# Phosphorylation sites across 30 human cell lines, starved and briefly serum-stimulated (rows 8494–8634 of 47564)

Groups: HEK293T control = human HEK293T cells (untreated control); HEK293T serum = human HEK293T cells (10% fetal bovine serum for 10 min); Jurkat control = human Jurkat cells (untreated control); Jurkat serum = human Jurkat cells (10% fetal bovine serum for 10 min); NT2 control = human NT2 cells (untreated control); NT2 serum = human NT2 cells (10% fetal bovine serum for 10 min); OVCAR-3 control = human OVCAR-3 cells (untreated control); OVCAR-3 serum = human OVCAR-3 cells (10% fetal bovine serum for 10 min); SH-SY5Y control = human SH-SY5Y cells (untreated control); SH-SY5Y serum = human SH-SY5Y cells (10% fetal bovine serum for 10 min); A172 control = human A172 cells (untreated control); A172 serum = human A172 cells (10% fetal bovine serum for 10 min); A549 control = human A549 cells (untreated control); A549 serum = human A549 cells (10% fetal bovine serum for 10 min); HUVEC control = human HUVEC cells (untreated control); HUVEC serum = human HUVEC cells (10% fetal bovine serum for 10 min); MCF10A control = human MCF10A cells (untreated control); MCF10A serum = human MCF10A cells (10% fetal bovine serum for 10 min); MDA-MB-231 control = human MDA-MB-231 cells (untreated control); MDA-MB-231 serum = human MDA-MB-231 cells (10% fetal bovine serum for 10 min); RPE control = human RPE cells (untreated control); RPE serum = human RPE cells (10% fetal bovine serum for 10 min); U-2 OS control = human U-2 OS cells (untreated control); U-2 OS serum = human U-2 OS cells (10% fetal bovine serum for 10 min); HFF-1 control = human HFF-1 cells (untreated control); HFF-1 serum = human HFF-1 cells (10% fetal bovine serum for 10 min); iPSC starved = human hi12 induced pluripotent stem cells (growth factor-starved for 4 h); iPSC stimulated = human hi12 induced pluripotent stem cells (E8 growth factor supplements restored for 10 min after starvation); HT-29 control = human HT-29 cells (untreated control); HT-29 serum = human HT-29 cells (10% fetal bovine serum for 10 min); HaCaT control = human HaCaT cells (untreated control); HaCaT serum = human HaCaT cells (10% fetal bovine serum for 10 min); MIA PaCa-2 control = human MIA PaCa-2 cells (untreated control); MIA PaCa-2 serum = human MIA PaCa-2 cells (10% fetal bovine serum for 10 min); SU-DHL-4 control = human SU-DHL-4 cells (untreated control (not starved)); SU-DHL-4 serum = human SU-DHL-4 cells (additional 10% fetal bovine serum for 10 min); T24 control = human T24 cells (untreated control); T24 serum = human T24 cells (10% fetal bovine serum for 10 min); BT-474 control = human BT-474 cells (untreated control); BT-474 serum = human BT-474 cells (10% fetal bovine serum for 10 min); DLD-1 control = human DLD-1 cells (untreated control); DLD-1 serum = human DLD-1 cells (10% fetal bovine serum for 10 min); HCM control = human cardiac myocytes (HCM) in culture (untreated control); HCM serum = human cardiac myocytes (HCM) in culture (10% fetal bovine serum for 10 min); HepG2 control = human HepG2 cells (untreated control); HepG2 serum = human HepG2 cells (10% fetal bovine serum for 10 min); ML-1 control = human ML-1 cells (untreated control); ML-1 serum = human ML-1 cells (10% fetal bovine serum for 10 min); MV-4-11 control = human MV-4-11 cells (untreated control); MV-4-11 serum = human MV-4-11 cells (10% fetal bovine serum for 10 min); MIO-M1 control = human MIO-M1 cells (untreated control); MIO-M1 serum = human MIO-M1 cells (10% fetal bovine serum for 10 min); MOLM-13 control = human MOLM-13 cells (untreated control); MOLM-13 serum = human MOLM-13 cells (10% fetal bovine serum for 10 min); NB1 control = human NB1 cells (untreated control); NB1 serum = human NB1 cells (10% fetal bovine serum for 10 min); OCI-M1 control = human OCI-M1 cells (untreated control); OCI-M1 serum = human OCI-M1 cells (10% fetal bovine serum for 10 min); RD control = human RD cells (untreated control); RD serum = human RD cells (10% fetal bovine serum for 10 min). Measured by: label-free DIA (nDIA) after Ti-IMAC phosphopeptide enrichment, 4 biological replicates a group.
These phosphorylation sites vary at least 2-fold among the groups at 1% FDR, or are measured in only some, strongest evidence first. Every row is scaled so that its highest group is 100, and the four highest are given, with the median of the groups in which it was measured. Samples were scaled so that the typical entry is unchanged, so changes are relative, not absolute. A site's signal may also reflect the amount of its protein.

gene	residue	protein id	protein	levels
ASAP1	S733	Q9ULH1	Arf-GAP with SH3 domain, ANK repeat and PH domain-containing protein 1	HCM control (100), A549 control (86), A172 control (85), A549 serum (78), median of 58 (8)
MARCKS	S27	P29966	Myristoylated alanine-rich C-kinase substrate	SH-SY5Y control (100), SH-SY5Y serum (91), NB1 control (60), NB1 serum (57), median of 52 (20)
CCDC69	S241	A6NI79	Coiled-coil domain-containing protein 69	SU-DHL-4 control (100), SU-DHL-4 serum (76), HepG2 control (15), HepG2 serum (15), median of 20 (3)
SLC25A5	S69	P05141	ADP/ATP translocase 2	A549 control (100), DLD-1 control (92), ML-1 control (85), MV-4-11 control (83), median of 44 (35)
ARID4B	S483	Q4LE39	AT-rich interactive domain-containing protein 4B	HEK293T control (100), ML-1 control (99), ML-1 serum (99), BT-474 control (90), median of 38 (27)
NR4A2	S250	P43354	Nuclear receptor subfamily 4 group A member 2	A549 serum (100), A549 control (98), T24 control (62), MCF10A control (49), median of 32 (16)
TJP1	S178	Q07157	Tight junction protein 1	HaCaT control (100), HT-29 control (77), HT-29 serum (66), HaCaT serum (62), median of 50 (17)
HJURP	S473	Q8NCD3	Holliday junction recognition protein	A549 control (100), NT2 control (96), A549 serum (90), NT2 serum (77), median of 60 (46)
SNRK	S518	Q9NRH2	SNF-related serine/threonine-protein kinase	HUVEC serum (100), HUVEC control (99), T24 control (36), NB1 control (35), median of 54 (15)
ACTR3	S418	P61158	Actin-related protein 3	HCM control (100), SU-DHL-4 control (68), MV-4-11 serum (62), RD control (60), median of 58 (25)
USP31	S1323	Q70CQ4	Ubiquitin carboxyl-terminal hydrolase 31	HUVEC serum (100), HUVEC control (96), HepG2 control (93), HepG2 serum (91), median of 52 (15)
GPAT3	S77	Q53EU6	Glycerol-3-phosphate acyltransferase 3	MDA-MB-231 control (100), A549 control (87), ML-1 control (77), MDA-MB-231 serum (76), median of 32 (11)
WDR59	S830	Q6PJI9	GATOR2 complex protein WDR59	RD serum (100), iPSC stimulated (85), RD control (81), MIA PaCa-2 serum (78), median of 60 (13)
HECW2	S1175	Q9P2P5	E3 ubiquitin-protein ligase HECW2	HUVEC serum (100), HCM serum (92), HCM control (83), ML-1 control (66), median of 36 (11)
KIAA1217	S361	Q5T5P2	Sickle tail protein homolog	MCF10A control (100), HT-29 control (92), HT-29 serum (87), HaCaT control (87), median of 52 (29)
PHF8	S880	Q9UPP1	Histone lysine demethylase PHF8	NT2 control (100), HEK293T control (55), Jurkat control (43), OVCAR-3 control (40), median of 52 (5)
TJP2	S325	Q9UDY2	Tight junction protein 2	HT-29 control (100), HT-29 serum (100), DLD-1 control (82), T24 control (79), median of 46 (13)
DST	S7510	Q03001	Dystonin	MIA PaCa-2 serum (100), RPE serum (99), MIA PaCa-2 control (98), A172 control (90), median of 60 (17)
PDXDC1	S757	Q6P996	Pyridoxal-dependent decarboxylase domain-containing protein 1	BT-474 serum (100), BT-474 control (95), ML-1 control (83), ML-1 serum (82), median of 60 (19)
AGPS	S65	O00116	Alkyldihydroxyacetonephosphate synthase, peroxisomal	ML-1 serum (100), MV-4-11 serum (92), ML-1 control (87), MOLM-13 serum (86), median of 60 (44)
FCHO2	S468	Q0JRZ9	F-BAR domain only protein 2	OVCAR-3 control (100), OVCAR-3 serum (86), HFF-1 control (83), HFF-1 serum (81), median of 52 (24)
PLEKHA7	S430	Q6IQ23	Pleckstrin homology domain-containing family A member 7	OVCAR-3 control (100), OVCAR-3 serum (88), A549 serum (66), A549 control (43), median of 22 (11)
ARFGEF3	S1066	Q5TH69	Brefeldin A-inhibited guanine nucleotide-exchange protein 3	RD serum (100), BT-474 control (87), BT-474 serum (86), RD control (82), median of 30 (7)
HAUS6	S660	Q7Z4H7	HAUS augmin-like complex subunit 6	DLD-1 control (100), SU-DHL-4 serum (81), Jurkat serum (79), OVCAR-3 serum (66), median of 50 (24)
MAP1B	S1438	P46821	Microtubule-associated protein 1B	MIO-M1 serum (100), MIO-M1 control (100), HCM control (88), HCM serum (83), median of 42 (27)
NCOR1	S509	O75376	Nuclear receptor corepressor 1	SU-DHL-4 control (100), T24 serum (82), SU-DHL-4 serum (79), HaCaT serum (72), median of 34 (10)
AKAP13	S1690	Q12802	A-kinase anchor protein 13	iPSC stimulated (100), HUVEC control (98), A172 serum (96), iPSC starved (81), median of 54 (20)
AHNAK	S2138 and/or S3766 and/or S4022	Q09666	Neuroblast differentiation-associated protein AHNAK	HCM control (100), HFF-1 control (92), HaCaT serum (72), HaCaT control (52), median of 44 (7)
AHNAK	S2600 and/or S2728 and/or S4278	Q09666	Neuroblast differentiation-associated protein AHNAK	HCM control (100), HFF-1 control (92), HaCaT serum (72), HaCaT control (52), median of 44 (8)
CROCC	S1451	Q5TZA2	Rootletin	HFF-1 control (100), ML-1 control (85), ML-1 serum (75), MIO-M1 control (73), median of 58 (18)
NUMB	S361	P49757	Protein numb homolog	MCF10A serum (100), HT-29 serum (99), MCF10A control (69), A549 serum (68), median of 60 (19)
MTMR3	S903	Q13615	Phosphatidylinositol-3,5-bisphosphate 3-phosphatase MTMR3	MIO-M1 serum (100), OVCAR-3 serum (52), OVCAR-3 control (42), U-2 OS serum (42), median of 28 (19)
CTNND1	T643	O60716	Catenin delta-1	HUVEC serum (100), HUVEC control (97), ML-1 serum (77), ML-1 control (66), median of 42 (15)
COBLL1	S911	Q53SF7	Cordon-bleu protein-like 1	HT-29 control (100), HepG2 control (98), MCF10A control (96), HT-29 serum (95), median of 30 (10)
SLX4	S1453	Q8IY92	Structure-specific endonuclease subunit SLX4	SU-DHL-4 control (100), MV-4-11 serum (89), SU-DHL-4 serum (86), MV-4-11 control (84), median of 58 (38)
MEF2C	S419	Q06413	Myocyte-specific enhancer factor 2C	SU-DHL-4 serum (100), MOLM-13 control (75), MOLM-13 serum (75), MV-4-11 serum (63), median of 18 (2)
BCOR	S1139	Q6W2J9	BCL-6 corepressor	MV-4-11 serum (100), HEK293T serum (95), MV-4-11 control (93), iPSC stimulated (76), median of 48 (27)
TMEM201	S466	Q5SNT2	Transmembrane protein 201	OVCAR-3 control (100), MIA PaCa-2 control (94), MIA PaCa-2 serum (94), Jurkat control (88), median of 60 (34)
RETREG3	S360	Q86VR2	Reticulophagy regulator 3	MIO-M1 serum (100), MIO-M1 control (99), MIA PaCa-2 control (<1), RD control (<1), median of 16 (<1)
UHRF2	S683	Q96PU4	E3 ubiquitin-protein ligase UHRF2	OCI-M1 control (100), OCI-M1 serum (96), HepG2 serum (38), HUVEC serum (33), median of 32 (11)
ARHGEF40	S1474	Q8TER5	Rho guanine nucleotide exchange factor 40	U-2 OS serum (100), HFF-1 serum (92), U-2 OS control (64), RPE serum (63), median of 52 (15)
CENPT	T27	Q96BT3	Centromere protein T	MIO-M1 control (100), OCI-M1 control (66), NT2 control (64), NT2 serum (58), median of 50 (25)
ZBTB9	S13	Q96C00	Zinc finger and BTB domain-containing protein 9	iPSC starved (100), iPSC stimulated (83), Jurkat control (70), Jurkat serum (69), median of 58 (15)
RFX7	S1044	Q2KHR2	DNA-binding protein RFX7	Jurkat control (100), Jurkat serum (99), SU-DHL-4 control (77), SU-DHL-4 serum (73), median of 52 (28)
ACTMAP	S316	Q5BKX5	Actin maturation protease	HEK293T control (100), HEK293T serum (90), MOLM-13 serum (85), A549 control (80), median of 46 (34)
LYSMD3	S55	Q7Z3D4	LysM and putative peptidoglycan-binding domain-containing protein 3	ML-1 serum (100), ML-1 control (97), HUVEC control (50), T24 control (47), median of 54 (20)
MAP2	S788	P11137	Microtubule-associated protein 2	NB1 serum (100), NB1 control (74), ML-1 serum (24), RD serum (23), median of 22 (2)
EEF1A1	S300	P68104	Elongation factor 1-alpha 1	OCI-M1 serum (100), HepG2 serum (86), MV-4-11 serum (79), OCI-M1 control (78), median of 22 (3)
C1orf226	S223	A1L170	Uncharacterized protein C1orf226	DLD-1 control (100), DLD-1 serum (99), HepG2 control (98), HepG2 serum (97), median of 52 (16)
ITPRID2	S330	P28290	Protein ITPRID2	HUVEC control (100), HCM control (66), ML-1 control (55), HepG2 control (55), median of 50 (15)
MPDZ	S354	O75970	Multiple PDZ domain protein	A172 control (100), A172 serum (91), A549 control (64), HUVEC control (63), median of 44 (28)
PRRC2B	S166	Q5JSZ5	Protein PRRC2B	MCF10A serum (100), OVCAR-3 serum (99), U-2 OS serum (81), HaCaT serum (64), median of 46 (17)
KIF21A	S1304	Q7Z4S6	Kinesin-like protein KIF21A	SH-SY5Y serum (100), SH-SY5Y control (81), NB1 serum (76), NB1 control (74), median of 18 (5)
MCPH1	S438	Q8NEM0	Microcephalin	MOLM-13 serum (100), MOLM-13 control (88), MV-4-11 serum (55), MV-4-11 control (48), median of 28 (8)
ARHGAP4	S906	P98171	Rho GTPase-activating protein 4	MV-4-11 control (100), MV-4-11 serum (98), OCI-M1 control (83), OCI-M1 serum (79), median of 20 (25)
SPATS2	T499	Q86XZ4	Spermatogenesis-associated serine-rich protein 2	ML-1 control (100), ML-1 serum (71), U-2 OS control (60), HCM serum (51), median of 34 (19)
STAT1	S532	P42224	Signal transducer and activator of transcription 1-alpha/beta	HCM control (100), HCM serum (100), OCI-M1 serum (94), OCI-M1 control (93), median of 58 (12)
PCF11	T785	O94913	Pre-mRNA cleavage complex 2 protein Pcf11	DLD-1 serum (100), OCI-M1 serum (66), ML-1 serum (61), OCI-M1 control (55), median of 58 (26)
MPRIP	S289	Q6WCQ1	Myosin phosphatase Rho-interacting protein	A549 control (100), A549 serum (87), HFF-1 control (66), A172 serum (60), median of 58 (12)
PEAK1	S648	Q9H792	Inactive tyrosine-protein kinase PEAK1	HFF-1 control (100), HFF-1 serum (66), HCM control (66), HCM serum (54), median of 24 (12)
UTP14A	S52	Q9BVJ6	U3 small nucleolar RNA-associated protein 14 homolog A	OCI-M1 control (100), OCI-M1 serum (90), iPSC stimulated (82), Jurkat serum (71), median of 36 (37)
PLD1	S22	Q13393	Phospholipase D1	HepG2 control (100), HepG2 serum (70), HUVEC serum (34), A549 control (28), median of 34 (8)
HIVEP1	S841	P15822	Zinc finger protein 40	BT-474 control (100), A172 serum (86), BT-474 serum (77), HUVEC serum (74), median of 22 (42)
DCLRE1A	S238	Q6PJP8	DNA cross-link repair 1A protein	HaCaT control (100), SH-SY5Y control (82), HEK293T control (81), HaCaT serum (45), median of 28 (7)
CCNL2	S25	Q96S94	Cyclin-L2	Jurkat control (100), iPSC starved (82), NT2 control (74), Jurkat serum (73), median of 32 (33)
ATN1	S168	P54259	Atrophin-1	MIA PaCa-2 serum (100), MIA PaCa-2 control (91), NT2 serum (65), RPE serum (43), median of 60 (16)
VCL	S795	P18206	Vinculin	HFF-1 control (100), RPE control (97), HFF-1 serum (89), MIO-M1 serum (88), median of 30 (22)
MLXIPL	S631	Q9NP71	Carbohydrate-responsive element-binding protein	HepG2 serum (100), HepG2 control (88), MIA PaCa-2 serum (4), HEK293T control (4), median of 20 (<1)
TNIP1	S99	Q15025	TNFAIP3-interacting protein 1	MCF10A serum (100), T24 serum (94), U-2 OS serum (94), SU-DHL-4 control (93), median of 56 (49)
AKT1	S129	P31749	RAC-alpha serine/threonine-protein kinase	HFF-1 control (100), HUVEC serum (94), HUVEC control (86), MCF10A serum (84), median of 52 (20)
NF2	T581	P35240	Merlin	ML-1 serum (100), U-2 OS control (81), HCM serum (80), HCM control (78), median of 48 (5)
BICD1	S548	Q96G01	Protein bicaudal D homolog 1	SU-DHL-4 control (100), MIO-M1 serum (94), SU-DHL-4 serum (84), NT2 control (79), median of 48 (32)
SLIRP	S15	Q9GZT3	SRA stem-loop-interacting RNA-binding protein, mitochondrial	HepG2 control (100), HepG2 serum (99), U-2 OS serum (90), U-2 OS control (87), median of 58 (12)
CDC25C	T48	P30307	M-phase inducer phosphatase 3	MV-4-11 serum (100), MV-4-11 control (80), MIO-M1 serum (65), A172 serum (48), median of 56 (14)
ZNF792	S121	Q3KQV3	Zinc finger protein 792	HT-29 control (100), HepG2 control (79), HT-29 serum (75), HepG2 serum (72), median of 30 (12)
CHEK1	S286	O14757	Serine/threonine-protein kinase Chk1	NT2 control (100), iPSC starved (85), iPSC stimulated (82), OCI-M1 serum (76), median of 52 (17)
VCL	T364	P18206	Vinculin	HCM control (100), MIO-M1 control (81), HFF-1 control (76), HFF-1 serum (71), median of 42 (10)
UACA	S596	Q9BZF9	Uveal autoantigen with coiled-coil domains and ankyrin repeats	HCM control (100), HCM serum (72), RPE control (57), RPE serum (24), median of 30 (7)
PPP1R13L	T173	Q8WUF5	RelA-associated inhibitor	RPE serum (100), MCF10A serum (93), OVCAR-3 serum (88), HUVEC serum (86), median of 40 (17)
CDC7	S27	O00311	Cell division cycle 7-related protein kinase	SU-DHL-4 control (100), SU-DHL-4 serum (93), iPSC starved (79), SH-SY5Y serum (75), median of 44 (29)
KIF4A	S1038	O95239	Chromosome-associated kinesin KIF4A	U-2 OS serum (100), U-2 OS control (76), iPSC stimulated (36), T24 serum (32), median of 48 (6)
SLX9	T34	Q9NSI2	Ribosome biogenesis protein SLX9 homolog	OCI-M1 serum (100), OCI-M1 control (93), MOLM-13 control (66), iPSC stimulated (65), median of 60 (28)
CEP170	S1126	Q5SW79	Centrosomal protein of 170 kDa	HCM control (100), NB1 control (97), SH-SY5Y control (70), RPE control (63), median of 30 (20)
NAV3	S1113	Q8IVL0	Neuron navigator 3	MV-4-11 serum (100), MV-4-11 control (94), HFF-1 serum (48), HFF-1 control (44), median of 36 (7)
OSBPL3	S265	Q9H4L5	Oxysterol-binding protein-related protein 3	SU-DHL-4 control (100), SU-DHL-4 serum (87), MDA-MB-231 control (72), MDA-MB-231 serum (68), median of 56 (20)
FARP1	S510	Q9Y4F1	FERM, ARHGEF and pleckstrin domain-containing protein 1	HFF-1 control (100), HepG2 serum (95), HepG2 control (86), NB1 control (83), median of 48 (6)
PRKAR1B	S83	P31321	cAMP-dependent protein kinase type I-beta regulatory subunit	ML-1 serum (100), ML-1 control (93), MIO-M1 serum (87), HUVEC serum (85), median of 56 (33)
PPP1R12A	S509	O14974	Protein phosphatase 1 regulatory subunit 12A	SU-DHL-4 serum (100), SU-DHL-4 control (91), iPSC starved (32), iPSC stimulated (30), median of 32 (12)
SSX2IP	S293	Q9Y2D8	Afadin- and alpha-actinin-binding protein	OCI-M1 control (100), OCI-M1 serum (91), MIO-M1 control (71), MIO-M1 serum (66), median of 52 (18)
RTKN	S529	Q9BST9	Rhotekin	OVCAR-3 serum (100), A172 serum (99), HaCaT control (77), DLD-1 control (74), median of 42 (19)
DCP1B	S511	Q8IZD4	mRNA-decapping enzyme 1B	NT2 serum (100), NT2 control (99), MV-4-11 serum (43), MV-4-11 control (41), median of 58 (13)
BRD9	S588	Q9H8M2	Bromodomain-containing protein 9	iPSC stimulated (100), Jurkat serum (70), A172 serum (61), MIA PaCa-2 serum (58), median of 60 (25)
LAD1	S272	O00515	Ladinin-1	HaCaT control (100), HaCaT serum (43), OVCAR-3 control (43), OVCAR-3 serum (29), median of 16 (4)
TAMALIN	T77	Q7Z6J2	Protein TAMALIN	HUVEC control (100), HUVEC serum (86), HCM control (45), HCM serum (28), median of 20 (7)
CNNM4	S764	Q6P4Q7	Metal transporter CNNM4	BT-474 serum (100), BT-474 control (87), OVCAR-3 serum (72), ML-1 serum (69), median of 60 (11)
ZNF318	T161	Q5VUA4	Zinc finger protein 318	SU-DHL-4 control (100), SU-DHL-4 serum (92), HepG2 serum (58), NB1 control (41), median of 54 (8)
UTP14A	S445	Q9BVJ6	U3 small nucleolar RNA-associated protein 14 homolog A	SU-DHL-4 control (100), SU-DHL-4 serum (98), SH-SY5Y control (89), Jurkat control (83), median of 56 (18)
MAP7D3	S441	Q8IWC1	MAP7 domain-containing protein 3	MDA-MB-231 serum (100), MDA-MB-231 control (95), HEK293T control (49), HEK293T serum (44), median of 36 (15)
KIAA1958	S272	Q8N8K9	Uncharacterized protein KIAA1958	NB1 control (100), NB1 serum (97), SH-SY5Y serum (55), iPSC stimulated (51), median of 14 (22)
CARMIL1	S1101	Q5VZK9	F-actin-uncapping protein LRRC16A	HCM serum (100), HT-29 serum (93), HT-29 control (70), HCM control (41), median of 40 (7)
PDE4D	S348	Q08499	3',5'-cyclic-AMP phosphodiesterase 4D	A549 control (100), A549 serum (70), DLD-1 serum (39), DLD-1 control (33), median of 16 (11)
SMG1	S3556	Q96Q15	Serine/threonine-protein kinase SMG1	T24 control (100), HepG2 control (81), HaCaT control (80), NT2 control (73), median of 60 (37)
KMT2A	S2121	Q03164	Histone-lysine N-methyltransferase 2A	HT-29 control (100), HT-29 serum (90), HaCaT control (76), SU-DHL-4 control (73), median of 60 (33)
PKP3	Y176	Q9Y446	Plakophilin-3	HaCaT serum (100), MCF10A control (97), MCF10A serum (93), HaCaT control (87), median of 22 (22)
KMT2D	T2780	O14686	Histone-lysine N-methyltransferase 2D	MV-4-11 serum (100), MV-4-11 control (93), RD control (55), BT-474 control (39), median of 36 (12)
RIF1	S2176	Q5UIP0	Telomere-associated protein RIF1	OCI-M1 control (100), iPSC starved (85), OCI-M1 serum (82), iPSC stimulated (65), median of 56 (13)
CCDC9B	S448	Q6ZUT6	Coiled-coil domain-containing protein 9B	U-2 OS serum (100), U-2 OS control (84), HaCaT control (68), RPE control (61), median of 28 (15)
RRBP1	S959	Q9P2E9	Ribosome-binding protein 1	HepG2 serum (100), HepG2 control (97), HCM control (60), HCM serum (55), median of 60 (12)
SHROOM3	S439	Q8TF72	Protein Shroom3	DLD-1 control (100), OVCAR-3 control (85), RPE control (72), HFF-1 control (70), median of 48 (17)
SHROOM3	S443	Q8TF72	Protein Shroom3	DLD-1 control (100), OVCAR-3 control (85), RPE control (72), HFF-1 control (70), median of 48 (17)
RPS7	S119	P62081	Small ribosomal subunit protein eS7	HepG2 serum (100), HepG2 control (97), SU-DHL-4 control (87), Jurkat serum (65), median of 30 (45)
MAP1B	T1282	P46821	Microtubule-associated protein 1B	NB1 serum (100), NB1 control (99), MIO-M1 control (94), MIO-M1 serum (86), median of 40 (27)
PLEKHA1	S177	Q9HB21	Pleckstrin homology domain-containing family A member 1	MCF10A serum (100), HFF-1 serum (87), HaCaT serum (76), MCF10A control (61), median of 42 (13)
KCNB1	S805	Q14721	Potassium voltage-gated channel subfamily B member 1	MCF10A control (100), MIO-M1 control (91), MIO-M1 serum (63), A172 serum (63), median of 14 (39)
MTCL1	S1399	Q9Y4B5	Microtubule cross-linking factor 1	A549 serum (100), A549 control (99), T24 serum (69), DLD-1 serum (64), median of 52 (16)
S100A13	S32	Q99584	Protein S100-A13	MCF10A control (100), ML-1 serum (86), HFF-1 control (86), MCF10A serum (77), median of 42 (10)
TBX3	S438	O15119	T-box transcription factor TBX3	HFF-1 control (100), NB1 control (73), NB1 serum (71), HFF-1 serum (71), median of 36 (17)
FMNL2	T92	Q96PY5	Formin-like protein 2	HCM serum (100), HepG2 serum (100), MCF10A serum (86), HepG2 control (85), median of 44 (15)
SHKBP1	T696	Q8TBC3	SH3KBP1-binding protein 1	T24 control (100), MV-4-11 serum (99), OCI-M1 serum (94), MV-4-11 control (92), median of 60 (24)
NCOA2	S851	Q15596	Nuclear receptor coactivator 2	SH-SY5Y serum (100), HT-29 control (90), iPSC starved (90), SH-SY5Y control (90), median of 52 (36)
NFATC2	S268	Q13469	Nuclear factor of activated T-cells, cytoplasmic 2	SU-DHL-4 serum (100), SU-DHL-4 control (96), OCI-M1 serum (10), Jurkat serum (8), median of 18 (1)
INPP5F	S830	Q9Y2H2	Phosphatidylinositide phosphatase SAC2	HUVEC serum (100), A172 serum (74), MCF10A serum (68), MCF10A control (65), median of 44 (28)
ATXN2L	S496	Q8WWM7	Ataxin-2-like protein	HepG2 serum (100), HepG2 control (82), HCM serum (53), HCM control (45), median of 40 (10)
PKN2	T516	Q16513	Serine/threonine-protein kinase N2	HEK293T serum (100), HCM serum (97), HFF-1 serum (66), HFF-1 control (64), median of 58 (9)
MSX2	S91	P35548	Homeobox protein MSX-2	BT-474 control (100), BT-474 serum (86), HaCaT control (84), DLD-1 control (78), median of 34 (3)
PRKDC	S1203	P78527	DNA-dependent protein kinase catalytic subunit	MOLM-13 serum (100), MOLM-13 control (90), SU-DHL-4 control (59), OCI-M1 control (41), median of 40 (3)
MAP3K1	S21	Q13233	Mitogen-activated protein kinase kinase kinase 1	SU-DHL-4 control (100), SU-DHL-4 serum (97), SH-SY5Y control (83), HT-29 serum (68), median of 28 (24)
EIF3K	T28	Q9UBQ5	Eukaryotic translation initiation factor 3 subunit K	MOLM-13 serum (100), iPSC stimulated (72), MOLM-13 control (70), iPSC starved (54), median of 24 (16)
HIVEP1	S2327	P15822	Zinc finger protein 40	A172 control (100), SH-SY5Y control (80), A172 serum (79), SH-SY5Y serum (72), median of 36 (46)
HECTD4	S1139	Q9Y4D8	Probable E3 ubiquitin-protein ligase HECTD4	NB1 control (100), NB1 serum (84), MIA PaCa-2 serum (56), MCF10A serum (56), median of 54 (21)
AHNAK	S4150	Q09666	Neuroblast differentiation-associated protein AHNAK	HCM control (100), HFF-1 control (84), HaCaT serum (71), HaCaT control (50), median of 44 (8)
TPI1	S236	P60174	Triosephosphate isomerase	A549 control (100), A549 serum (99), iPSC stimulated (95), HEK293T serum (89), median of 60 (19)
ARHGAP35	S1150	Q9NRY4	Rho GTPase-activating protein 35	HCM serum (100), MIO-M1 serum (99), ML-1 serum (89), RPE serum (76), median of 60 (24)
PLEKHM1	S219	Q9Y4G2	Pleckstrin homology domain-containing family M member 1	RPE serum (100), MDA-MB-231 serum (93), HFF-1 serum (80), MCF10A control (70), median of 56 (15)
CHORDC1	S314	Q9UHD1	Cysteine and histidine-rich domain-containing protein 1	MIO-M1 serum (100), MIO-M1 control (82), OCI-M1 control (64), A549 serum (61), median of 56 (13)
ZBTB20	S432	Q9HC78	Zinc finger and BTB domain-containing protein 20	ML-1 serum (100), ML-1 control (99), RPE serum (87), MIO-M1 serum (79), median of 32 (12)
OTUD7B	T547	Q6GQQ9	OTU domain-containing protein 7B	ML-1 control (100), MIO-M1 control (75), HFF-1 control (74), RD control (71), median of 52 (19)
PYGO2	S279	Q9BRQ0	Pygopus homolog 2	DLD-1 control (100), SH-SY5Y serum (86), NT2 control (80), HaCaT serum (74), median of 34 (30)
MINDY1	S103	Q8N5J2	Ubiquitin carboxyl-terminal hydrolase MINDY-1	MCF10A serum (100), NB1 serum (54), ML-1 serum (53), MCF10A control (47), median of 60 (11)
ARHGEF40	S1438	Q8TER5	Rho guanine nucleotide exchange factor 40	HepG2 serum (100), HepG2 control (81), MV-4-11 serum (74), A549 serum (69), median of 44 (16)
CDK1	T141	P06493	Cyclin-dependent kinase 1	OCI-M1 serum (100), OCI-M1 control (100), SU-DHL-4 control (92), SU-DHL-4 serum (64), median of 22 (5)